## Proteome of control gills, Myxobolus bejeranoi-infected gills and dissected gill cysts in hybrid tilapia

Myxobolus bejeranoi is a myxozoan, a microscopic cnidarian parasite, that infects the gills of farmed hybrid tilapia (Oreochromis niloticus × O. aureus). It multiplies inside a cyst that the host builds around it to confine it, although this barrier is often breached and the infection affects the whole gill. Whole gills from uninfected and infected fish were compared with cysts dissected out of infected gills and pooled. Proteins were quantified by label-free mass spectrometry.

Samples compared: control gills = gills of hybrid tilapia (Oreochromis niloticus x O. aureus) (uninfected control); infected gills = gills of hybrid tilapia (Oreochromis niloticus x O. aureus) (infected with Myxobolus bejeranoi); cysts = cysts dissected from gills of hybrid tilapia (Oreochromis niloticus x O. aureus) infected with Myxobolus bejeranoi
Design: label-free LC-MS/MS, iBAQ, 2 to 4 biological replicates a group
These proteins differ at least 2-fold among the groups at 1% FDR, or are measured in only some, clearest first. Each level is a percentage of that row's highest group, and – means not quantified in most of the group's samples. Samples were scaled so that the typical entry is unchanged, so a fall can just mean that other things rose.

| id | name | control gills | infected gills | cysts |
| --- | --- | --- | --- | --- |
| A_TRINITY_DN5978_c0_g1_i7_i1.p1 |  | <1 | – | 100 |
| ENSONIP00000024400.1 | keratin, type II cytoskeletal 8 | 100 | 50 | 1 |
| B_TRINITY_DN58011_c0_g1_i1_i1.p1 |  | <1 | <1 | 100 |
| B_TRINITY_DN55973_c0_g2_i1_i1.p1 |  | <1 | 1 | 100 |
| LRP1 | low density lipopro | 2 | – | 100 |
| ENSONIP00000016241.2 | thioredoxin | 8 | 7 | 100 |
| fbln5 | fibulin 5 | 100 | 86 | 4 |
| HAPLN1 | hyaluronan and prot | 100 | 80 | 2 |
| ENSONIP00000017898.2 | granzyme K | 100 | 48 | 1 |
| ENSONIP00000077784.1 | ictacalcin | 5 | 3 | 100 |
| ENSONIP00000070520.1 | uncharacterized LOC100699500 | 100 | 51 | 4 |
| prph | peripherin | 50 | 100 | 7 |
| MYOF | myoferlin like | 99 | 100 | 5 |
| gsk3aa | glycogen synthase k | 4 | 4 | 100 |
| ENSONIP00000029128.1 |  | 67 | 100 | 4 |
| D_TRINITY_DN202814_c0_g1_i1_i1.p1 |  | 4 | 4 | 100 |
| atp2a1l | sarcoplasmic/endo | 100 | 71 | 7 |
| bgnb | biglycan | 68 | 100 | 4 |
| ENSONIP00000015231.2 |  | 13 | 6 | 100 |
| dcn | Oreochromis niloticu | 100 | 46 | 5 |
| hapln1a | hyaluronan and p | 100 | 45 | 5 |
| ENSONIP00000050181.1 |  | 7 | 79 | 100 |
| fn1a | fibronectin | 100 | 39 | 5 |
| aoc2 | primary amine | 100 | 78 | 7 |
| COL12A1 | collagen, type X | 100 | 50 | 7 |
| ENSONIP00000036360.1 |  | 8 | 13 | 100 |
| ENSONIP00000023918.2 | L-rhamnose-binding lectin SML | 100 | 29 | 12 |
| A_TRINITY_DN137_c0_g1_i16_i1.p2 |  | 9 | 44 | 100 |
| bhmt | betaine--homocystein | 100 | 98 | 13 |
| IQSEC1 | IQ motif and SEC | 19 | 11 | 100 |
| aspn | Oreochromis nilotic | 100 | 76 | 10 |
| ENSONIP00000052121.1 |  | 9 | 26 | 100 |
| pleca | plectin | 100 | 61 | 13 |
| Mb | Oreochromis niloticus | 14 | 26 | 100 |
| PRELP | proline and arginin | 45 | 100 | 11 |
| ENSONIP00000048063.1 | GTPase IMAP family member 7-like | 100 | 85 | 14 |
| f13a1b | coagulation factor | 100 | 95 | 15 |
| alpl | alkaline phosphatase | 100 | 50 | 11 |
| mpz | myelin protein zero | 12 | 100 | 13 |
| ITGA1 | integrin subunit a | 59 | 100 | 13 |
| prkcaa | protein kinase C, | 87 | 100 | 16 |
| pa2g4a | proliferation-ass | 100 | 14 | 85 |
| cavin1b | caveolae-associat | 83 | 100 | 17 |
| psma8 | proteasome 20S sub | 17 | 21 | 100 |
| rcc1 | regulator of chromoso | 100 | 89 | 17 |
| apoeb | apolipoprotein Eb | 34 | 17 | 100 |
| rps27a | ribosomal protein S2 | 17 | 21 | 100 |
| ENSONIP00000067095.1 | suppressor of tumorigenicity 14 prot | 100 | 91 | 19 |
| ENSONIP00000053058.1 | granzyme G | 18 | 100 | 28 |
| ybx1 | Y-box binding prot | 51 | 16 | 100 |
| ppiab | peptidyl-prolyl c | 18 | 24 | 100 |
| itih2 | inter-alpha-trypsi | 50 | 100 | 16 |
| cpsf6 | cleavage and poly | 100 | 21 | 35 |
| ENSONIP00000022073.1 | hydroxyacyl-CoA dehydrogenase | 100 | 24 | 84 |
| EHD2 | EH domain containi | 74 | 100 | 19 |
| rpl34 | ribosomal protein | 42 | 24 | 100 |
| ndufv1 | NADH:ubiquinone o | 100 | 25 | 22 |
| ENSONIP00000045263.1 | ADP-ribosylation factor 1 | 28 | 25 | 100 |
| ENSONIP00000020342.1 | apolipoprotein A-I | 100 | 23 | 31 |
| mif | macrophage migration | 31 | 29 | 100 |
| rps28 | ribosomal protein | 30 | 33 | 100 |
| itgb1b | integrin, beta 1 | 87 | 100 | 25 |
| ENSONIP00000068295.1 |  | 27 | 58 | 100 |
| dpysl3 | dihydropyrimidin | 100 | 99 | 30 |
| psma6l | proteasome subunit | 26 | 39 | 100 |
| s100a14 | S100 calcium bi | 56 | 100 | 30 |
| setb | protein SET | 32 | 36 | 100 |
| psmd6 | proteasome 26S sub | 28 | 52 | 100 |
| ENSONIP00000012587.2 | cofilin 1 (non-muscle), like | 32 | 39 | 100 |
| rpl19 | ribosomal protein | 100 | 32 | 75 |
| snrpe | small nuclear ribo | 89 | 100 | 32 |
| GOT1 | aspartate aminotransf | 34 | 37 | 100 |
| ENSONIP00000021119.2 |  | 44 | 100 | 34 |
| taldo1 | transaldolase 1 | 36 | 44 | 100 |
| sarnp | SAP domain containi | 37 | 100 | 69 |
| psma5 | proteasome 20S sub | 36 | 36 | 100 |
| rps5 | ribosomal protein | 100 | 84 | 39 |
| rpl36a | ribosomal protein | 84 | 39 | 100 |
| rpl31 | ribosomal protein | 100 | 60 | 47 |
| pdia3 | protein disulfide i | 100 | 84 | 44 |

Extracellular-matrix proteins such as fibulin 5, decorin, fibronectin, hyaluronan and proteoglycan link protein and type XII collagen are highest in control gills and lowest in cysts. Thioredoxin, ictacalcin, a proteasome 20S subunit and SET protein peak in cysts instead. Cysts hold the parasite as well as host tissue, and several entries from de novo transcriptome assemblies that peak there may be parasite proteins.